**Negative-mode lipid profiles of mouse bone marrow-derived macrophages treated with hippuric acid, LPS plus IFNγ, or both**

Mouse bone marrow-derived macrophages were left untreated, given 100 µM hippuric acid, stimulated with LPS plus IFNγ, or pre-treated with hippuric acid before stimulation, and were harvested after 24 hours. LPS plus IFNγ induces the inflammatory, M1-like macrophage state. Hippuric acid is a microbially derived aromatic metabolite studied here as a modulator of that response. Negative-ion LC-MS/MS captures anionic phospholipids such as phosphatidylinositol, phosphatidylglycerol, phosphatidic acid and cardiolipin.

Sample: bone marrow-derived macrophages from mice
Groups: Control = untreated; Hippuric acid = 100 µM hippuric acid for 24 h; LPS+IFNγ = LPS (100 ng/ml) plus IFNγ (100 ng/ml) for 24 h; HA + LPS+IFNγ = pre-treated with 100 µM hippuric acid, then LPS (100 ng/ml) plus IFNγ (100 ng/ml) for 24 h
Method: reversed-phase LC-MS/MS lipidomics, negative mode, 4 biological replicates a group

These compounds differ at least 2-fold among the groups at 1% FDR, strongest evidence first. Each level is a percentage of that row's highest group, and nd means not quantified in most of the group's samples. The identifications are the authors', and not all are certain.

PI 18:1_14:1  Control = <1, Hippuric acid = 2, LPS+IFNγ = 100, HA + LPS+IFNγ = 52
PI 22:4_20:4  Control = 100, Hippuric acid = 92, LPS+IFNγ = 6, HA + LPS+IFNγ = 5
PI 20:4_20:4  Control = 100, Hippuric acid = 90, LPS+IFNγ = 3, HA + LPS+IFNγ = 3
PI 22:5_20:4  Control = 100, Hippuric acid = 96, LPS+IFNγ = 7, HA + LPS+IFNγ = 6
PI O-18:0_22:5  Control = 100, Hippuric acid = 90, LPS+IFNγ = 7, HA + LPS+IFNγ = 9
PA 16:0_24:2  Control = 100, Hippuric acid = 78, LPS+IFNγ = 7, HA + LPS+IFNγ = 9
PI 18:1_20:3  Control = 9, Hippuric acid = 9, LPS+IFNγ = 84, HA + LPS+IFNγ = 100
PI O-18:0_18:0  Control = 91, Hippuric acid = 100, LPS+IFNγ = 7, HA + LPS+IFNγ = 5
PE 14:0_16:0  Control = 5, Hippuric acid = 7, LPS+IFNγ = 100, HA + LPS+IFNγ = 84
PI 14:1_18:0  Control = 7, Hippuric acid = 6, LPS+IFNγ = 100, HA + LPS+IFNγ = 63
PI 16:0_20:3  Control = 9, Hippuric acid = 9, LPS+IFNγ = 85, HA + LPS+IFNγ = 100
CL 18:2_18:2_18:2_16:1  Control = 10, Hippuric acid = 10, LPS+IFNγ = 100, HA + LPS+IFNγ = 95
PI O-18:1_20:4  Control = 100, Hippuric acid = 91, LPS+IFNγ = 14, HA + LPS+IFNγ = 15
CL 18:2_18:2_18:2_18:2  Control = 11, Hippuric acid = 12, LPS+IFNγ = 100, HA + LPS+IFNγ = 95
PE O-18:1_16:0  Control = 88, Hippuric acid = 100, LPS+IFNγ = 8, HA + LPS+IFNγ = 8
PI O-18:0_20:4  Control = 100, Hippuric acid = 91, LPS+IFNγ = 12, HA + LPS+IFNγ = 13
CL 18:1_16:0_16:0_18:1  Control = 95, Hippuric acid = 100, LPS+IFNγ = 15, HA + LPS+IFNγ = 14
PI O-18:0_22:4  Control = 100, Hippuric acid = 96, LPS+IFNγ = 15, HA + LPS+IFNγ = 18
PE 20:1_18:1  Control = 10, Hippuric acid = 10, LPS+IFNγ = 100, HA + LPS+IFNγ = 55
LPI O-18:0  Control = 69, Hippuric acid = 100, LPS+IFNγ = 9, HA + LPS+IFNγ = 10
PI O-18:1_22:6  Control = 100, Hippuric acid = 96, LPS+IFNγ = 13, HA + LPS+IFNγ = 15
PI O-18:2_20:4  Control = 96, Hippuric acid = 100, LPS+IFNγ = 18, HA + LPS+IFNγ = 16
PG 16:1_18:1  Control = 15, Hippuric acid = 17, LPS+IFNγ = 100, HA + LPS+IFNγ = 90
PG 18:0_20:4  Control = 88, Hippuric acid = 100, LPS+IFNγ = 10, HA + LPS+IFNγ = 10
PI O-16:0_20:4  Control = 95, Hippuric acid = 100, LPS+IFNγ = 18, HA + LPS+IFNγ = 18
PE 18:1_18:2  Control = 19, Hippuric acid = 17, LPS+IFNγ = 100, HA + LPS+IFNγ = 98
PI O-18:0_22:6  Control = 100, Hippuric acid = 98, LPS+IFNγ = 17, HA + LPS+IFNγ = 18
PI O-18:0_20:3  Control = 99, Hippuric acid = 100, LPS+IFNγ = 19, HA + LPS+IFNγ = 20
PA O-18:0_20:4  Control = 100, Hippuric acid = 93, LPS+IFNγ = 15, HA + LPS+IFNγ = 18
PG 18:1_18:2  Control = 10, Hippuric acid = 12, LPS+IFNγ = 100, HA + LPS+IFNγ = 85
PS O-16:0_16:0  Control = 100, Hippuric acid = 80, LPS+IFNγ = 15, HA + LPS+IFNγ = 14
PI O-16:0_22:6  Control = 100, Hippuric acid = 93, LPS+IFNγ = 19, HA + LPS+IFNγ = 21
PI 18:1_18:2  Control = 22, Hippuric acid = 23, LPS+IFNγ = 97, HA + LPS+IFNγ = 100
PI O-16:0_22:4  Control = 100, Hippuric acid = 100, LPS+IFNγ = 22, HA + LPS+IFNγ = 23
PI O-18:1_22:4  Control = 98, Hippuric acid = 100, LPS+IFNγ = 21, HA + LPS+IFNγ = 24
CL 18:1_16:0_18:1_18:1  Control = 91, Hippuric acid = 100, LPS+IFNγ = 20, HA + LPS+IFNγ = 21
CL 18:2_18:1_18:2_18:2  Control = 23, Hippuric acid = 24, LPS+IFNγ = 100, HA + LPS+IFNγ = 91
PI 18:0_20:2  Control = 25, Hippuric acid = 22, LPS+IFNγ = 83, HA + LPS+IFNγ = 100
PA 22:1_20:4  Control = 100, Hippuric acid = 65, LPS+IFNγ = 11, HA + LPS+IFNγ = 22
PE O-18:0_16:0  Control = 98, Hippuric acid = 100, LPS+IFNγ = 13, HA + LPS+IFNγ = 18
CL 17:1_18:2_18:2_18:2  Control = 6, Hippuric acid = 4, LPS+IFNγ = 100, HA + LPS+IFNγ = 85
CL 16:1_18:1_18:2_18:2  Control = 24, Hippuric acid = 25, LPS+IFNγ = 100, HA + LPS+IFNγ = 89
LPE O-16:0  Control = 79, Hippuric acid = 100, LPS+IFNγ = 17, HA + LPS+IFNγ = 23
PI O-18:1_22:5  Control = 100, Hippuric acid = 94, LPS+IFNγ = 15, HA + LPS+IFNγ = 15
PI O-18:1_22:3  Control = 100, Hippuric acid = 100, LPS+IFNγ = 23, HA + LPS+IFNγ = 25
PE 16:0_14:0  Control = 15, Hippuric acid = 12, LPS+IFNγ = 100, HA + LPS+IFNγ = 47
PA 25:1_18:1  Control = 100, Hippuric acid = 75, LPS+IFNγ = 24, HA + LPS+IFNγ = 40
PA 16:0_20:4  Control = 100, Hippuric acid = 88, LPS+IFNγ = 22, HA + LPS+IFNγ = 25
PI 16:0_18:2  Control = 31, Hippuric acid = 31, LPS+IFNγ = 95, HA + LPS+IFNγ = 100
PG 18:2_18:2  Control = 6, Hippuric acid = 4, LPS+IFNγ = 100, HA + LPS+IFNγ = 76
PI O-16:2_20:4  Control = 100, Hippuric acid = 61, LPS+IFNγ = 15, HA + LPS+IFNγ = 29
PI 18:0_20:3  Control = 29, Hippuric acid = 29, LPS+IFNγ = 86, HA + LPS+IFNγ = 100
PS O-18:1_20:4  Control = 100, Hippuric acid = 91, LPS+IFNγ = 30, HA + LPS+IFNγ = 31
CL 18:1_18:2_18:2_20:5  Control = 29, Hippuric acid = 31, LPS+IFNγ = 100, HA + LPS+IFNγ = 100
CL 20:5_18:1_16:1_18:2  Control = 30, Hippuric acid = 33, LPS+IFNγ = 100, HA + LPS+IFNγ = 98
CL 18:2_18:2_18:2_20:4  Control = 22, Hippuric acid = 26, LPS+IFNγ = 100, HA + LPS+IFNγ = 76
LPE O-20:0  Control = 88, Hippuric acid = 100, LPS+IFNγ = 22, HA + LPS+IFNγ = 26
LPA 18:0  Control = 61, Hippuric acid = 100, LPS+IFNγ = 11, HA + LPS+IFNγ = 16
PI 16:0_20:5  Control = 32, Hippuric acid = 22, LPS+IFNγ = 100, HA + LPS+IFNγ = 96
CL 18:2_18:2_18:2_20:3  Control = 23, Hippuric acid = 21, LPS+IFNγ = 100, HA + LPS+IFNγ = 90
PA 24:2_20:4  Control = 100, Hippuric acid = 79, LPS+IFNγ = 18, HA + LPS+IFNγ = 23
PI O-18:0_20:2  Control = 94, Hippuric acid = 100, LPS+IFNγ = 14, HA + LPS+IFNγ = 15
LPG 18:0  Control = 65, Hippuric acid = 100, LPS+IFNγ = 18, HA + LPS+IFNγ = 21
PG 22:4_20:4  Control = 98, Hippuric acid = 100, LPS+IFNγ = 19, HA + LPS+IFNγ = 18
PG 22:4_18:2  Control = 35, Hippuric acid = 20, LPS+IFNγ = 100, HA + LPS+IFNγ = 81
PI O-16:0_20:3  Control = 100, Hippuric acid = 81, LPS+IFNγ = 19, HA + LPS+IFNγ = 20
PI O-18:0_22:3  Control = 100, Hippuric acid = 99, LPS+IFNγ = 32, HA + LPS+IFNγ = 26
LPE 24:1  Control = 64, Hippuric acid = 100, LPS+IFNγ = 12, HA + LPS+IFNγ = 26
CL 18:1_16:1_16:1_18:2  Control = 32, Hippuric acid = 34, LPS+IFNγ = 100, HA + LPS+IFNγ = 86
PE 17:0_22:5  Control = 27, Hippuric acid = 33, LPS+IFNγ = 100, HA + LPS+IFNγ = 80
PI O-18:3_17:0  Control = 35, Hippuric acid = 100, LPS+IFNγ = 5, HA + LPS+IFNγ = 65
PI 20:3_20:4  Control = 100, Hippuric acid = 90, LPS+IFNγ = 33, HA + LPS+IFNγ = 33
PG 19:1_20:4  Control = 100, Hippuric acid = 69, LPS+IFNγ = 21, HA + LPS+IFNγ = 38
PS O-18:0_16:0  Control = 100, Hippuric acid = 87, LPS+IFNγ = 34, HA + LPS+IFNγ = 31
CL 16:0_18:1_18:1_18:2  Control = 92, Hippuric acid = 100, LPS+IFNγ = 37, HA + LPS+IFNγ = 35
PG 20:1_20:4  Control = 90, Hippuric acid = 100, LPS+IFNγ = 27, HA + LPS+IFNγ = 26
PA 16:0_18:2  Control = 23, Hippuric acid = 23, LPS+IFNγ = 99, HA + LPS+IFNγ = 100
PE O-20:0_20:4  Control = 87, Hippuric acid = 100, LPS+IFNγ = 21, HA + LPS+IFNγ = 28
PG 18:1_20:3  Control = 24, Hippuric acid = 17, LPS+IFNγ = 100, HA + LPS+IFNγ = 91
PA 19:0_22:4  Control = 100, Hippuric acid = 91, LPS+IFNγ = 37, HA + LPS+IFNγ = 43
PE 18:1_22:5  Control = 36, Hippuric acid = 32, LPS+IFNγ = 100, HA + LPS+IFNγ = 89
PE 18:0_16:1  Control = 28, Hippuric acid = 23, LPS+IFNγ = 100, HA + LPS+IFNγ = 80
PI 18:0_22:3  Control = 36, Hippuric acid = 38, LPS+IFNγ = 93, HA + LPS+IFNγ = 100
PE O-18:0_20:4  Control = 86, Hippuric acid = 100, LPS+IFNγ = 25, HA + LPS+IFNγ = 33
PS O-18:0_22:4  Control = 100, Hippuric acid = 98, LPS+IFNγ = 36, HA + LPS+IFNγ = 34
CL 18:2_20:3_18:2_18:1  Control = 36, Hippuric acid = 36, LPS+IFNγ = 100, HA + LPS+IFNγ = 85
PG 20:4_20:4  Control = 100, Hippuric acid = 72, LPS+IFNγ = 9, HA + LPS+IFNγ = 22
PA 18:2_21:1  Control = 100, Hippuric acid = 79, LPS+IFNγ = 32, HA + LPS+IFNγ = 50
PA 18:1_18:1  Control = 31, Hippuric acid = 35, LPS+IFNγ = 79, HA + LPS+IFNγ = 100
PE 18:1_22:4  Control = 41, Hippuric acid = 42, LPS+IFNγ = 100, HA + LPS+IFNγ = 90
PS O-16:0_22:4  Control = 100, Hippuric acid = 85, LPS+IFNγ = 32, HA + LPS+IFNγ = 34
CL 18:1_18:1_18:1_18:1  Control = 91, Hippuric acid = 100, LPS+IFNγ = 39, HA + LPS+IFNγ = 39
PE 16:0_18:1  Control = 30, Hippuric acid = 36, LPS+IFNγ = 86, HA + LPS+IFNγ = 100
PE 17:0_22:4  Control = 36, Hippuric acid = 26, LPS+IFNγ = 100, HA + LPS+IFNγ = 70
PA 18:0_16:0  Control = 100, Hippuric acid = 89, LPS+IFNγ = 38, HA + LPS+IFNγ = 39
PE 19:0_22:4  Control = 26, Hippuric acid = 29, LPS+IFNγ = 100, HA + LPS+IFNγ = 80
LPE O-16:1  Control = 74, Hippuric acid = 100, LPS+IFNγ = 28, HA + LPS+IFNγ = 28
PA 20:0_20:4  Control = 42, Hippuric acid = 40, LPS+IFNγ = 91, HA + LPS+IFNγ = 100
PG 18:1_20:2  Control = 28, Hippuric acid = 29, LPS+IFNγ = 100, HA + LPS+IFNγ = 82
PG 17:0_18:1  Control = 17, Hippuric acid = 16, LPS+IFNγ = 100, HA + LPS+IFNγ = 56
PS O-18:0_22:5  Control = 100, Hippuric acid = 100, LPS+IFNγ = 33, HA + LPS+IFNγ = 41
PG 18:1_20:4  Control = 100, Hippuric acid = 100, LPS+IFNγ = 30, HA + LPS+IFNγ = 23
LPE 22:1  Control = 22, Hippuric acid = 100, LPS+IFNγ = 10, HA + LPS+IFNγ = 82
PG 18:1_22:6  Control = 36, Hippuric acid = 42, LPS+IFNγ = 100, HA + LPS+IFNγ = 89
PI 18:1_18:1  Control = 55, Hippuric acid = 48, LPS+IFNγ = 89, HA + LPS+IFNγ = 100
PI O-16:0_22:3  Control = 84, Hippuric acid = 100, LPS+IFNγ = 39, HA + LPS+IFNγ = 39
PG 16:0_22:6  Control = 28, Hippuric acid = 24, LPS+IFNγ = 100, HA + LPS+IFNγ = 92
PS 18:0_20:4  Control = 100, Hippuric acid = 70, LPS+IFNγ = 37, HA + LPS+IFNγ = 50
PS O-16:0_20:4  Control = 100, Hippuric acid = 93, LPS+IFNγ = 39, HA + LPS+IFNγ = 31
PE 16:0_20:4  Control = 100, Hippuric acid = 87, LPS+IFNγ = 44, HA + LPS+IFNγ = 38
PE 16:0_22:5  Control = 49, Hippuric acid = 47, LPS+IFNγ = 100, HA + LPS+IFNγ = 98
LPE O-18:1  Control = 96, Hippuric acid = 100, LPS+IFNγ = 37, HA + LPS+IFNγ = 33
LPE 20:0  Control = 63, Hippuric acid = 100, LPS+IFNγ = 26, HA + LPS+IFNγ = 54
PI 16:1_20:4  Control = 35, Hippuric acid = 27, LPS+IFNγ = 100, HA + LPS+IFNγ = 68
PS 16:0_20:4  Control = 100, Hippuric acid = 51, LPS+IFNγ = 19, HA + LPS+IFNγ = 32
PE O-20:1_16:0  Control = 92, Hippuric acid = 100, LPS+IFNγ = 40, HA + LPS+IFNγ = 57
LPI 18:0  Control = 73, Hippuric acid = 100, LPS+IFNγ = 26, HA + LPS+IFNγ = 42
PE O-18:1_22:4  Control = 100, Hippuric acid = 90, LPS+IFNγ = 57, HA + LPS+IFNγ = 44
PG 22:5_18:2  Control = 22, Hippuric acid = 24, LPS+IFNγ = 100, HA + LPS+IFNγ = 73
PI 16:1_17:0  Control = 46, Hippuric acid = 51, LPS+IFNγ = 100, HA + LPS+IFNγ = 95
PS 18:2_20:2  Control = 47, Hippuric acid = 40, LPS+IFNγ = 87, HA + LPS+IFNγ = 100
PE O-18:2_14:0  Control = 55, Hippuric acid = 46, LPS+IFNγ = 100, HA + LPS+IFNγ = 82
PG 18:1_22:3  Control = 48, Hippuric acid = 43, LPS+IFNγ = 100, HA + LPS+IFNγ = 56
LPE 16:0  Control = 54, Hippuric acid = 100, LPS+IFNγ = 32, HA + LPS+IFNγ = 83
PE O-16:1_21:1  Control = 51, Hippuric acid = 48, LPS+IFNγ = 100, HA + LPS+IFNγ = 56
PG 18:1_22:5  Control = 45, Hippuric acid = 62, LPS+IFNγ = 100, HA + LPS+IFNγ = 74
PS O-16:1_20:4  Control = 100, Hippuric acid = 87, LPS+IFNγ = 51, HA + LPS+IFNγ = 41

Arachidonate-containing and ether-linked phosphatidylinositols are highest in unstimulated and hippuric acid-only cells and drop to about a fifth or less of that level after LPS plus IFNγ. Linoleate-rich cardiolipins such as CL 18:2_18:2_18:2_18:2, some phosphatidylglycerols and some phosphatidylethanolamines show the reverse pattern and peak in the stimulated groups.